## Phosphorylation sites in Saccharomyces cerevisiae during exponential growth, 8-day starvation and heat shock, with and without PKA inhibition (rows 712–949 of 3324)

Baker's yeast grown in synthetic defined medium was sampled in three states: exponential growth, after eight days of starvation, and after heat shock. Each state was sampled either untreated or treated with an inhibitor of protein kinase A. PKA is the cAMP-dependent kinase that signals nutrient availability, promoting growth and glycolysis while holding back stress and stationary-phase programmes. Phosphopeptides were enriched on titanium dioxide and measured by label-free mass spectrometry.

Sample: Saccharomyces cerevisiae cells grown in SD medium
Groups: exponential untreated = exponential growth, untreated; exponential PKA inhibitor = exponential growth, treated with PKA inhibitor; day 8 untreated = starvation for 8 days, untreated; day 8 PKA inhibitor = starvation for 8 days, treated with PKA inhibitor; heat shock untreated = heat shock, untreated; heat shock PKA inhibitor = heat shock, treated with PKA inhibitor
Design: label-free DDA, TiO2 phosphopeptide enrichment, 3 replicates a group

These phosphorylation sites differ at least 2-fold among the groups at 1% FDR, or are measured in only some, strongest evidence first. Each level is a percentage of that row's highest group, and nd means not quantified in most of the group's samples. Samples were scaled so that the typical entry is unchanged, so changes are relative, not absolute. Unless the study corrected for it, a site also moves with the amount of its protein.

| gene name | site | protein id | description | exponential untreated | exponential PKA inhibitor | day 8 untreated | day 8 PKA inhibitor | heat shock untreated | heat shock PKA inhibitor |
| --- | --- | --- | --- | --- | --- | --- | --- | --- | --- |
| GPT2 | T692 | P36148 | Glycerol-3-phosphate O-acyltransferase 2 | 14 | 39 | 9 | 22 | 57 | 100 |
| CRP1 | S440 | P38845 | Cruciform DNA-recognizing protein 1 | 9 | 8 | 48 | 100 | 11 | 13 |
| OSH3 | S426 | P38713 | Oxysterol-binding protein homolog 3 | nd | nd | 100 | nd | 5 | nd |
| EFR3 | S771 | Q03653 | Protein EFR3 | 100 | 75 | 15 | 26 | 78 | 51 |
| BOP3 | S216 | P53958 | Protein BOP3 | nd | nd | 15 | 100 | 5 | 5 |
| SSN3 | T149 | P39073 | Meiotic mRNA stability protein kinase SSN3 | 9 | 10 | 100 | 26 | 19 | 16 |
| MES1 | S373 | P00958 | Methionine--tRNA ligase, cytoplasmic | nd | nd | 100 | 65 | 8 | nd |
| MSN4 | S319 | P33749 | Zinc finger protein MSN4 | 100 | 81 | nd | 6 | 26 | 18 |
| SAP1 | S397 | P39955 | Protein SAP1 | 26 | 59 | 100 | 49 | 12 | 22 |
| EFT1 | S579 | P32324 | Elongation factor 2 | 35 | 5 | nd | nd | 100 | 23 |
| RSC4 | S413 | Q02206 | Chromatin structure-remodeling complex subunit RSC4 | 9 | nd | 37 | 100 | 5 | 6 |
| ROM2 | S207 | P51862 | RHO1 GDP-GTP exchange protein 2 | 75 | 28 | 100 | 11 | 9 | 20 |
| VPS52 | S51 | P39904 | Vacuolar protein sorting-associated protein 52 | 10 | nd | 75 | 100 | nd | nd |
| NUP53 | S297 | Q03790 | Nucleoporin NUP53 | 86 | 87 | 13 | 30 | 80 | 100 |
| PEX19 | S53 | Q07418 | Peroxisomal membrane protein import receptor PEX19 | 6 | 8 | 100 | nd | 29 | 19 |
| RPH1 | S575 | P39956 | DNA damage-responsive transcriptional repressor RPH1 | 25 | 9 | 100 | 92 | 22 | 20 |
| MSC3 | S64 | Q05812 | Meiotic sister-chromatid recombination protein 3 | 80 | 100 | 21 | 56 | 18 | 17 |
| YLR361C-A | S80 | Q3E795 | Uncharacterized protein YLR361C-A | nd | nd | 46 | 100 | 6 | nd |
| SSD1 | S325 | P24276 | Protein SSD1 | 7 | nd | 100 | 13 | 11 | 16 |
| YTA7 | S304 | P40340 | ATPase histone chaperone YTA7 | 86 | 53 | 10 | 24 | 100 | 24 |
| SYP1 | T416 | P25623 | Suppressor of yeast profilin deletion | 6 | nd | 100 | 4 | nd | nd |
| VID28 | S222 | P40547 | GID complex subunit 5 | 12 | 29 | 96 | 100 | 18 | 38 |
| GUT1 | T103 | P32190 | Glycerol kinase | nd | nd | 100 | 6 | nd | nd |
| MDG1 | S287 | P53885 | Signal transduction protein MDG1 | 7 | 11 | 11 | 100 | 5 | 8 |
| SSD1 | S152 | P24276 | Protein SSD1 | 100 | 23 | 24 | 5 | 5 | 8 |
| HAL5 | S280 | P38970 | Serine/threonine-protein kinase HAL5 | 100 | 93 | 12 | 9 | 63 | 18 |
| GCS1 | T151 | P35197 | ADP-ribosylation factor GTPase-activating protein GCS1 | nd | nd | 100 | 26 | 9 | nd |
| CLA4 | S425 | P48562 | Serine/threonine-protein kinase CLA4 | 100 | 85 | nd | 8 | 47 | 46 |
| SSA3 | S518 | P09435 | Heat shock protein SSA3 | nd | nd | 10 | 100 | nd | nd |
| FMP45 | S290 | Q07651 | SUR7 family protein FMP45 | 5 | 11 | 53 | 100 | 7 | 9 |
| GRE1 | S141 | Q08969 | Protein GRE1 | nd | nd | 7 | 100 | nd | nd |
| BDF2 | S273 | Q07442 | Bromodomain-containing factor 2 | nd | nd | 100 | 26 | nd | 6 |
| PIN4 | S197 | P34217 | RNA-binding protein PIN4 | 100 | 96 | nd | nd | 6 | 8 |
| KIN1 | S973 | P13185 | Serine/threonine protein kinase KIN1 | 100 | 25 | 22 | 72 | 7 | 16 |
| NOT5 | T306 | Q12514 | General negative regulator of transcription subunit 5 | 32 | 4 | 7 | 30 | 100 | 43 |
| BEM1 | S33 | P29366 | Bud emergence protein 1 | 100 | nd | nd | nd | 6 | nd |
| YNL095C | T418 | P53932 | Uncharacterized transporter YNL095C | 48 | 40 | 10 | nd | 78 | 100 |
| SEC21 | T637 | P32074 | Coatomer subunit gamma | nd | nd | 35 | 100 | 7 | nd |
| ROM2 | S182 | P51862 | RHO1 GDP-GTP exchange protein 2 | nd | nd | 100 | 69 | 12 | 11 |
| EIS1 | S762 | Q05050 | Eisosome protein 1 | nd | nd | 72 | 100 | nd | 7 |
| HRK1 | S37 | Q08732 | Serine/threonine-protein kinase HRK1 | nd | 7 | 100 | 83 | 13 | nd |
| YPL150W | S444 | Q12152 | Putative serine/threonine-protein kinase YPL150W | 100 | 65 | nd | 8 | 16 | 10 |
| MUK1 | T498 | Q02866 | Protein MUK1 | 11 | 27 | 100 | 36 | 27 | 35 |
| LRG1 | S562 | P35688 | Rho-GTPase-activating protein LRG1 | 100 | 50 | 5 | nd | 41 | 28 |
| ESS1 | S105 | P22696 | Peptidyl-prolyl cis-trans isomerase ESS1 | nd | nd | 100 | 39 | 9 | 19 |
| YER079W | T53 | P40052 | Uncharacterized protein YER079W | 8 | 100 | nd | 62 | 26 | 33 |
| EIS1 | S781 | Q05050 | Eisosome protein 1 | nd | nd | 100 | 14 | 7 | 10 |
| WHI5 | S154 | Q12416 | G1-specific transcriptional repressor WHI5 | 100 | 64 | 14 | 55 | 52 | 30 |
| CYR1 | S241 | P08678 | Adenylate cyclase | 38 | 11 | 48 | 100 | nd | nd |
| ETT1 | S30 | Q08421 | Enhancer of translation termination 1 | 100 | 65 | 6 | 14 | nd | nd |
| DRS1 | S128 | P32892 | ATP-dependent RNA helicase DRS1 | nd | nd | 100 | 28 | 9 | 4 |
| YGR237C | S539 | P50089 | Uncharacterized protein YGR237C | nd | nd | 100 | 27 | 8 | nd |
| NUP60 | T451 | P39705 | Nucleoporin NUP60 | 3 | 10 | 100 | 2 | 8 | 6 |
| CLA4 | S351 | P48562 | Serine/threonine-protein kinase CLA4 | 81 | 60 | 31 | 10 | 100 | 55 |
| AFT1 | S34 | P22149 | Iron-regulated transcriptional activator AFT1 | nd | 16 | 100 | 73 | 12 | 24 |
| PUF3 | S86 | Q07807 | mRNA-binding protein PUF3 | 100 | 99 | nd | nd | nd | 11 |
| PKH2 | S988 and/or S992 | Q12236 | Serine/threonine-protein kinase PKH2 | 10 | 23 | 100 | 97 | 76 | 41 |
| IES1 | S36 | P43579 | Ino eighty subunit 1 | 100 | 89 | nd | nd | 26 | 12 |
| AIM21 | S256 | P40563 | Altered inheritance of mitochondria protein 21 | nd | nd | 55 | 100 | 11 | 7 |
| BOI2 | S24 | P39969 | BEM1-interacting protein 2 | 100 | 59 | 11 | 17 | 85 | 53 |
| CAB3 | S54 | P36076 | Coenzyme A biosynthesis protein 3 | nd | nd | 100 | 10 | nd | nd |
| SKO1 | S399 | Q02100 | CRE-binding bZIP protein SKO1 | 64 | 9 | 100 | 16 | 20 | 13 |
| UTP14 | S34 | Q04500 | U3 small nucleolar RNA-associated protein 14 | 29 | 39 | 3 | nd | 100 | 33 |
| AVT4 | S34 | P50944 | Vacuolar amino acid transporter 4 | 70 | 81 | nd | 5 | 100 | 53 |
| SYH1 | S347 | Q02875 | SMY2 homolog 2 | 43 | 100 | 13 | 23 | 30 | 58 |
| KIN2 | S549 | P13186 | Serine/threonine-protein kinase KIN2 | 100 | 32 | 5 | 9 | nd | 9 |
| CRN1 | S462 | Q06440 | Coronin-like protein | 10 | 14 | 100 | nd | 13 | nd |
| CHS5 | S365 | Q12114 | Chitin biosynthesis protein CHS5 | 100 | 87 | 13 | 26 | 48 | 38 |
| SEG2 | S866 | P34250 | Eisosome protein SEG2 | 7 | 4 | 100 | 3 | 5 | 5 |
| GAT1 | T369 | P43574 | Transcriptional regulatory protein GAT1 | 13 | 32 | 100 | 82 | nd | 18 |
| ABP1 | S389 | P15891 | Actin-binding protein | 13 | nd | 14 | 100 | 14 | 10 |
| NET1 | S744 | P47035 | Nucleolar protein NET1 | 88 | 46 | 88 | 100 | 11 | 14 |
| RSF2 | S322 | P46974 | Respiration factor 2 | 12 | 8 | 100 | nd | nd | 6 |
| RGT1 | S410 | P32862 | Glucose transport transcription regulator RGT1 | 100 | 15 | 97 | 65 | 57 | 11 |
| RPD3 | S408 | P32561 | Histone deacetylase RPD3 | 12 | 20 | 100 | 92 | 22 | 25 |
| BIK1 | T90 | P11709 | Nuclear fusion protein BIK1 | 35 | 100 | nd | 6 | nd | 4 |
| SWI6 | S160 | P09959 | Regulatory protein SWI6 | nd | 59 | 9 | 38 | 76 | 100 |
| MPP6 | S150 | P53725 | M-phase phosphoprotein 6 homolog | 26 | 26 | 12 | 13 | 100 | nd |
| SGN1 | S229 | P40561 | RNA-binding protein SGN1 | 29 | 100 | 60 | 68 | 16 | 10 |
| GPA2 | S116 | P10823 | Guanine nucleotide-binding protein alpha-2 subunit | nd | nd | 38 | 100 | 17 | 7 |
| PKC1 | S609 | P24583 | Protein kinase C-like 1 | nd | nd | 77 | 100 | 8 | 11 |
| CUS2 | S163 | P53830 | Cold sensitive U2 snRNA suppressor 2 | nd | nd | 97 | 100 | 10 | nd |
| VTC5 | S327 | P38966 | Vacuole transporter chaperone complex subunit 5 | 100 | 100 | nd | 9 | 83 | 73 |
| PAL1 | S26 | Q05518 | Protein PAL1 | 28 | 30 | 7 | 6 | 100 | 50 |
| DIG1 | S272 | Q03063 | Down-regulator of invasive growth 1 | 100 | 93 | nd | 12 | 57 | 61 |
| DDC1 | S213 | Q08949 | DNA damage checkpoint protein 1 | 20 | 16 | 9 | 29 | 100 | 100 |
| FCY2 | S18 | P17064 | Purine-cytosine permease FCY2 | 100 | 20 | nd | nd | 97 | 7 |
| ATG36 | S52 | P46983 | Autophagy-related protein 36 | nd | nd | 100 | 11 | nd | 7 |
| PFK1 | S189 | P16861 | ATP-dependent 6-phosphofructokinase subunit alpha | 12 | 12 | 100 | 18 | 14 | 16 |
| MHF2 | S60 | Q3E829 | Inner kinetochore subunit MHF2 | nd | nd | 100 | 98 | nd | 11 |
| MSS4 | S204 and/or S207 and/or T210 | P38994 | Phosphatidylinositol 4-phosphate 5-kinase MSS4 | 98 | 100 | nd | 12 | 87 | 54 |
| BIM1 | S148 | P40013 | Protein BIM1 | 100 | 73 | 13 | 37 | 14 | 28 |
| NCE102 | T162 | Q12207 | Non-classical export protein 2 | nd | nd | 49 | 100 | 8 | 32 |
| HSF1 | S471 | P10961 | Heat shock transcription factor | 74 | 100 | 20 | 34 | 12 | 8 |
| SLA1 | T818 | P32790 | Actin cytoskeleton-regulatory complex protein SLA1 | 13 | 12 | 100 | 48 | 8 | 11 |
| PUF6 | S34 | Q04373 | Pumilio homology domain family member 6 | 35 | 100 | 12 | 15 | 88 | 70 |
| YJL163C | S61 and/or S64 | P46996 | Uncharacterized membrane protein YJL163C | 20 | 100 | nd | nd | 11 | 42 |
| SIP5 | S410 | P40210 | Protein SIP5 | nd | nd | 100 | 50 | 8 | nd |
| MXR1 | S124 | P40029 | Peptide methionine sulfoxide reductase | nd | nd | 100 | 11 | 12 | 16 |
| KIN2 | S24 | P13186 | Serine/threonine-protein kinase KIN2 | 68 | 100 | 11 | 33 | 35 | 84 |
| GPB1 | S692 | Q08886 | Guanine nucleotide-binding protein subunit beta 1 | 19 | 22 | 66 | 100 | 15 | 14 |
| HOM3 | S344 | P10869 | Aspartokinase | 12 | 25 | 100 | 91 | 12 | 13 |
| YRB2 | S14 | P40517 | Ran-specific GTPase-activating protein 2 | 6 | 15 | 30 | 100 | nd | 12 |
| SEC53 | S240 | P07283 | Phosphomannomutase | 19 | 13 | 100 | 38 | 41 | 47 |
| ECM30 | S635 | Q06673 | Protein ECM30 | nd | 7 | 100 | 29 | 13 | 35 |
| RPL27B | T98 | P0C2H7 | Large ribosomal subunit protein eL27B | 11 | nd | 100 | 17 | 18 | nd |
| SLA1 | S486 | P32790 | Actin cytoskeleton-regulatory complex protein SLA1 | 100 | 51 | 11 | 11 | 8 | 15 |
| SAP1 | S427 | P39955 | Protein SAP1 | 34 | 28 | 100 | 42 | 11 | 21 |
| UME6 | S141 | P39001 | Transcriptional regulatory protein UME6 | 100 | 23 | 14 | nd | 63 | 6 |
| FUI1 | S42 | P38196 | Uridine permease | 100 | 21 | nd | nd | 13 | nd |
| PKC1 | S93 | P24583 | Protein kinase C-like 1 | nd | nd | 53 | 100 | 10 | 12 |
| STE13 | S13 | P33894 | Dipeptidyl aminopeptidase A | nd | nd | 38 | 100 | 7 | nd |
| EDE1 | T238 | P34216 | EH domain-containing and endocytosis protein 1 | nd | 17 | 100 | nd | 9 | 19 |
| FPS1 | S175 | P23900 | Glycerol uptake/efflux facilitator protein | 54 | 76 | nd | 11 | 100 | 51 |
| NVJ1 | S190 | P38881 | Nucleus-vacuole junction protein 1 | 9 | nd | 100 | 51 | nd | nd |
| MSC3 | S57 | Q05812 | Meiotic sister-chromatid recombination protein 3 | 54 | 67 | 38 | 100 | 18 | 19 |
| EIS1 | S701 | Q05050 | Eisosome protein 1 | nd | nd | 100 | nd | 5 | nd |
| VTC2 | S616 | P43585 | Vacuolar transporter chaperone complex subunit 2 | 15 | 11 | 100 | 8 | 13 | 15 |
| YPL150W | S441 | Q12152 | Putative serine/threonine-protein kinase YPL150W | 100 | 65 | nd | 8 | 10 | 9 |
| SIP1 | T85 | P32578 | SNF1 protein kinase subunit beta-1 | 8 | nd | nd | 100 | 60 | 85 |
| KSP1 | S631 | P38691 | Serine/threonine-protein kinase KSP1 | 100 | 41 | 7 | 15 | 31 | 37 |
| YML018C | S93 | Q03730 | Uncharacterized vacuolar membrane protein YML018C | 29 | 22 | 100 | 10 | nd | 28 |
| JSN1 | S157 | P47135 | Protein JSN1 | 97 | 100 | 13 | 30 | 90 | 67 |
| DUF1 | T688 and/or T693 | Q99247 | DUB-associated factor 1 | nd | nd | 100 | 78 | nd | 8 |
| GRR1 | S199 | P24814 | SCF E3 ubiquitin ligase complex F-box protein GRR1 | 100 | 44 | nd | 11 | 38 | 26 |
| SYH1 | T350 | Q02875 | SMY2 homolog 2 | 49 | 100 | 10 | 17 | 29 | 65 |
| PAL1 | T153 | Q05518 | Protein PAL1 | 75 | 90 | 12 | 13 | 100 | 63 |
| CDC24 | S100 | P11433 | Cell division control protein 24 | 100 | 61 | nd | 11 | 19 | 17 |
| RGC1 | T1026 | Q06108 | Regulator of the glycerol channel 1 | 80 | 95 | nd | 10 | 100 | 78 |
| EAP1 | S263 | P36041 | Protein EAP1 | 9 | 8 | 100 | 29 | 12 | nd |
| BLM10 | S11 | P43583 | Proteasome activator BLM10 | 59 | 43 | 8 | 100 | 52 | 62 |
| ORM1 | S29 | P53224 | Protein ORM1 | 100 | 61 | 36 | 33 | 14 | 16 |
| SSL1 | S9 | Q04673 | General transcription and DNA repair factor IIH subunit SSL1 | 13 | 23 | 10 | 29 | 84 | 100 |
| DOA4 | T502 | P32571 | Ubiquitin carboxyl-terminal hydrolase 4 | 12 | 59 | 95 | 59 | 48 | 100 |
| RFA3 | S40 | P26755 | Replication factor A protein 3 | nd | nd | nd | 100 | 7 | 15 |
| ORC6 | T146 | P38826 | Origin recognition complex subunit 6 | 100 | 40 | 10 | nd | 73 | 37 |
| SND1 | S301 | Q04007 | SRP-independent targeting protein 1 | 18 | nd | 100 | 55 | nd | 7 |
| ROG3 | S473 | P43602 | Protein ROG3 | nd | nd | 100 | 6 | nd | nd |
| SUI3 | S40 | P09064 | Eukaryotic translation initiation factor 2 subunit beta | 19 | 15 | 100 | 31 | 36 | 26 |
| RTN1 | T219 | Q04947 | Reticulon-like protein 1 | nd | nd | 100 | 59 | 10 | 16 |
| ARF1 | S147 | P11076 | ADP-ribosylation factor 1 | 64 | 51 | 19 | 12 | 100 | 98 |
| ATG20 | S363 | Q07528 | Autophagy-related protein 20 | 14 | 16 | 100 | 43 | 12 | 14 |
| HRK1 | S141 | Q08732 | Serine/threonine-protein kinase HRK1 | 9 | 17 | 63 | 100 | 20 | 57 |
| PHO91 | S295 | P27514 | Low-affinity phosphate transporter PHO91 | 100 | 65 | 15 | nd | 79 | 57 |
| SEC31 | S836 | P38968 | Protein transport protein SEC31 | 57 | 100 | 8 | 26 | 41 | nd |
| SSD1 | S164 | P24276 | Protein SSD1 | 10 | 20 | 68 | 100 | nd | nd |
| SHM2 | S385 | P37291 | Serine hydroxymethyltransferase, cytosolic | nd | nd | 100 | nd | 9 | nd |
| VPS27 | S280 | P40343 | Vacuolar protein sorting-associated protein 27 | 11 | 23 | 19 | 100 | 13 | 15 |
| SBP1 | S184 | P10080 | Single-stranded nucleic acid-binding protein | nd | nd | 100 | 12 | 10 | nd |
| BUD6 | S143 | P41697 | Bud site selection protein 6 | nd | nd | nd | 100 | nd | 7 |
| CDC25 | S151 | P04821 | Cell division control protein 25 | 5 | nd | 69 | 100 | nd | nd |
| BUD6 | S347 | P41697 | Bud site selection protein 6 | 99 | 84 | 8 | 8 | 17 | 100 |
| IFH1 | S41 | P39520 | Protein IFH1 | nd | nd | 23 | 100 | 10 | nd |
| KEL1 | S1107 | P38853 | Kelch repeat-containing protein 1 | 16 | 19 | 10 | 100 | 11 | 14 |
| IES5 | T124 | P40060 | Ino eighty subunit 5 | 12 | 20 | 100 | 64 | 13 | 16 |
| DNF3 | S1616 | Q12674 | Probable phospholipid-transporting ATPase DNF3 | 100 | 16 | 11 | nd | 44 | nd |
| FBA1 | S313 | P14540 | Fructose-bisphosphate aldolase | 11 | 12 | 16 | 100 | 36 | 45 |
| YPQ1 | S146 | Q12010 | Vacuolar lysine transporter YPQ1 | 60 | 84 | nd | 7 | 82 | 100 |
| AKL1 | S12 | P38080 | Serine/threonine-protein kinase AKL1 | 32 | 100 | 9 | 24 | nd | 7 |
| THS1 | S195 | P04801 | Threonine--tRNA ligase, cytoplasmic | 19 | 12 | 100 | 10 | 27 | 31 |
| RPH1 | S561 | P39956 | DNA damage-responsive transcriptional repressor RPH1 | 21 | 8 | 25 | 100 | 6 | 17 |
| RFA1 | S178 | P22336 | Replication factor A protein 1 | 100 | 36 | nd | nd | 17 | 10 |
| HSP26 | S47 | P15992 | Heat shock protein 26 | nd | nd | 100 | 61 | nd | 7 |
| PTP3 | S492 | P40048 | Tyrosine-protein phosphatase 3 | 100 | 67 | 12 | nd | 24 | 21 |
| SBE22 | S180 | P38814 | Protein SBE22 | 60 | 100 | nd | nd | 17 | 15 |
| IST2 | S764 | P38250 | Increased sodium tolerance protein 2 | 2 | 5 | nd | nd | 70 | 100 |
| TPM1 | S17 | P17536 | Tropomyosin-1 | nd | 7 | 100 | 73 | 17 | 22 |
| BDP1 | T33 | P46678 | Transcription factor TFIIIB component B'' | nd | 10 | 100 | 37 | 14 | 20 |
| BUL1 | S70 | P48524 | Ubiquitin ligase-binding protein BUL1 | 97 | 100 | 22 | 28 | 13 | nd |
| IDS2 | S148 | P46958 | IME2-dependent-signaling protein | 34 | 6 | 100 | 39 | 56 | 14 |
| TGL4 | S877 | P36165 | Triacylglycerol lipase 4 | 17 | 7 | 27 | 100 | 7 | 6 |
| PDR5 | S54 | P33302 | Pleiotropic ABC efflux transporter of multiple drugs | nd | 93 | 20 | 7 | 29 | 100 |
| TRK1 | S414 | P12685 | High-affinity potassium transport protein | 100 | 81 | nd | nd | 39 | 11 |
| SKY1 | S4 | Q03656 | Serine/threonine-protein kinase SKY1 | 100 | 98 | 11 | 11 | 47 | 100 |
| BAP2 | S16 | P38084 | Leu/Val/Ile amino-acid permease | 13 | 13 | 52 | 100 | 33 | 8 |
| AKL1 | S511 | P38080 | Serine/threonine-protein kinase AKL1 | nd | 8 | nd | 100 | nd | nd |
| ESC1 | S526 | Q03661 | Silent chromatin protein ESC1 | 30 | nd | 8 | 15 | 38 | 100 |
| AIM21 | S620 | P40563 | Altered inheritance of mitochondria protein 21 | 19 | 13 | 100 | 23 | 3 | 25 |
| RIM15 | S1764 | P43565 | Serine/threonine-protein kinase RIM15 | 100 | 96 | 15 | 33 | 56 | 39 |
| IST2 | T850 and/or T853 | P38250 | Increased sodium tolerance protein 2 | nd | nd | 16 | 100 | 20 | 15 |
| SYP1 | S405 | P25623 | Suppressor of yeast profilin deletion | 100 | 43 | nd | 9 | 28 | 20 |
| HPC2 | S47 | Q01448 | Histone promoter control protein 2 | 100 | 100 | 13 | 10 | 91 | 67 |
| FUN12 | T390 | P39730 | Eukaryotic translation initiation factor 5B | 8 | 6 | 100 | 33 | 31 | 19 |
| ABP1 | T165 | P15891 | Actin-binding protein | 15 | 13 | 100 | 47 | 13 | 9 |
| YMR074C | S126 | Q04773 | Uncharacterized protein YMR074C | nd | 23 | 100 | 70 | 22 | 14 |
| SAP155 | S58 | P43612 | SIT4-associating protein SAP155 | 22 | 29 | 100 | 63 | 18 | 22 |
| STE20 | S547 | Q03497 | Serine/threonine-protein kinase STE20 | 100 | 46 | 14 | 18 | 47 | 24 |
| TRI1 | S113 | Q05024 | Protein TRI1 | 8 | 7 | 46 | 100 | 12 | nd |
| CKI1 | S14 | P20485 | Choline kinase | 100 | 32 | 24 | nd | 14 | 9 |
| FOL2 | S23 | P51601 | GTP cyclohydrolase 1 | 15 | 4 | 100 | 18 | 12 | 7 |
| YLR257W | S129 | Q06146 | Uncharacterized protein YLR257W | 62 | 100 | 12 | 51 | 71 | 96 |
| KCS1 | S581 | Q12494 | Inositol hexakisphosphate kinase 1 | 79 | 77 | 10 | 21 | 58 | 100 |
| HSL1 | S646 | P34244 | Probable serine/threonine-protein kinase HSL1 | 100 | 41 | nd | 9 | 73 | 63 |
| COX20 | S142 | Q04935 | Cytochrome c oxidase assembly protein COX20, mitochondrial | 27 | 22 | 100 | 14 | 35 | 28 |
| CSR2 | S987 | Q12734 | Transcription factor CSR2 | nd | 21 | nd | 100 | nd | 11 |
| SYG1 | S860 | P40528 | Protein SYG1 | 40 | 20 | 17 | 9 | 100 | 70 |
| YGR237C | T680 | P50089 | Uncharacterized protein YGR237C | nd | nd | nd | 100 | 7 | nd |
| ARP8 | S65 | Q12386 | Actin-like protein ARP8 | 54 | 56 | 91 | 15 | 100 | 81 |
| GIP2 | S117 | P40036 | GLC7-interacting protein 2 | nd | nd | 100 | 80 | 8 | 12 |
| CYS4 | S424 | P32582 | Cystathionine beta-synthase | 13 | 10 | 100 | 38 | 39 | 37 |
| STF2 | S28 | P16965 | ATPase-stabilizing factor 15 kDa protein | nd | nd | 27 | 100 | nd | 7 |
| DOT6 | S247 | P40059 | Transcriptional regulatory protein DOT6 | 100 | 25 | nd | nd | 32 | 14 |
| KCS1 | S646 | Q12494 | Inositol hexakisphosphate kinase 1 | 44 | 33 | 100 | 38 | 13 | 18 |
| BUD3 | S1160 | P25558 | Bud site selection protein 3 | 36 | 43 | 23 | 5 | 100 | 60 |
| DED1 | S210 | P06634 | ATP-dependent RNA helicase DED1 | nd | nd | 100 | nd | 74 | 11 |
| NUP60 | S214 | P39705 | Nucleoporin NUP60 | 100 | 89 | nd | 11 | 33 | nd |
| RIM15 | T1360 | P43565 | Serine/threonine-protein kinase RIM15 | 20 | 17 | 100 | 54 | 10 | 19 |
| OLA1 | S67 | P38219 | Obg-like ATPase 1 | nd | 10 | 100 | 53 | 96 | nd |
| GPB1 | S696 | Q08886 | Guanine nucleotide-binding protein subunit beta 1 | 18 | 21 | 63 | 100 | 18 | 14 |
| PIN4 | S194 | P34217 | RNA-binding protein PIN4 | 100 | 70 | 15 | 54 | 35 | 36 |
| CMK1 | S418 | P27466 | Calcium/calmodulin-dependent protein kinase I | 17 | 21 | 100 | 41 | 33 | 33 |
| TOP2 | T1314 | P06786 | DNA topoisomerase 2 | 94 | 51 | 100 | 13 | 57 | 64 |
| HCM1 | S496 | P25364 | Forkhead transcription factor HCM1 | 100 | 34 | nd | nd | 9 | 8 |
| UBP7 | S924 | P40453 | Ubiquitin carboxyl-terminal hydrolase 7 | 79 | 85 | 100 | 28 | 37 | 15 |
| ASK10 | S985 | P48361 | Activator of SKN7 protein 10 | 91 | 100 | 12 | 34 | 46 | 36 |
| PAL1 | T23 | Q05518 | Protein PAL1 | 9 | 19 | nd | nd | 100 | 34 |
| RTG3 | S236 | P38165 | Retrograde regulation protein 3 | 28 | 100 | nd | 23 | 8 | 22 |
| YPK2 | S104 | P18961 | Serine/threonine-protein kinase YPK2/YKR2 | 18 | 12 | nd | 100 | nd | nd |
| TAF12 | S286 | Q03761 | SAGA complex/transcription factor TFIID complex subunit TAF12 | 100 | 39 | nd | 11 | 12 | nd |
| STU2 | S813 | P46675 | Protein STU2 | 30 | nd | 61 | 100 | 17 | 9 |
| RIM8 | S509 | P53179 | pH-response regulator protein palF/RIM8 | nd | nd | 100 | 36 | nd | 9 |
| SWA2 | S52 | Q06677 | Auxilin-like clathrin uncoating factor SWA2 | 12 | nd | 100 | 13 | 11 | nd |
| MOT1 | S247 | P32333 | TATA-binding protein-associated factor MOT1 | 87 | 100 | 11 | 43 | 36 | 45 |
| SEG2 | S507 | P34250 | Eisosome protein SEG2 | 10 | 20 | nd | 9 | 55 | 100 |
| IES1 | T535 | P43579 | Ino eighty subunit 1 | nd | nd | 78 | 100 | nd | 7 |
| HAA1 | S506 | Q12753 | Transcriptional activator HAA1 | 100 | 19 | 7 | 8 | 33 | 56 |
| BSP1 | S79 | Q06604 | F-actin capping regulator BSP1 | 100 | 58 | 9 | 20 | nd | nd |
| CAB3 | S139 | P36076 | Coenzyme A biosynthesis protein 3 | 13 | 10 | nd | 53 | 46 | 100 |
| MLF3 | S321 | P32047 | Protein MLF3 | 77 | 100 | 9 | 14 | nd | nd |
| CAF120 | S503 | P53836 | CCR4-NOT transcriptional complex subunit CAF120 | 89 | 76 | 14 | nd | 100 | 64 |
| AIM3 | S482 | P38266 | Altered inheritance of mitochondria protein 3 | nd | nd | 100 | 58 | nd | 8 |
| ESF1 | S369 | Q06344 | Pre-rRNA-processing protein ESF1 | 12 | nd | 100 | nd | nd | nd |
| ECM21 | S775 | P38167 | Protein ECM21 | nd | nd | 8 | 100 | nd | nd |
| NOB1 | S367 | Q08444 | 20S-pre-rRNA D-site endonuclease NOB1 | 11 | 30 | nd | nd | 100 | 79 |
| SET3 | S680 | P36124 | SET domain-containing protein 3 | 9 | 13 | 78 | 100 | 9 | 11 |
| SPA2 | S883 | P23201 | Protein SPA2 | 100 | 75 | nd | 17 | 65 | 66 |
| EHT1 | S121 | P38295 | Medium-chain fatty acid ethyl ester synthase/esterase 2 | nd | nd | 100 | nd | 12 | nd |
| MDH2 | S4 | P22133 | Malate dehydrogenase, cytoplasmic | nd | 7 | 100 | 99 | nd | nd |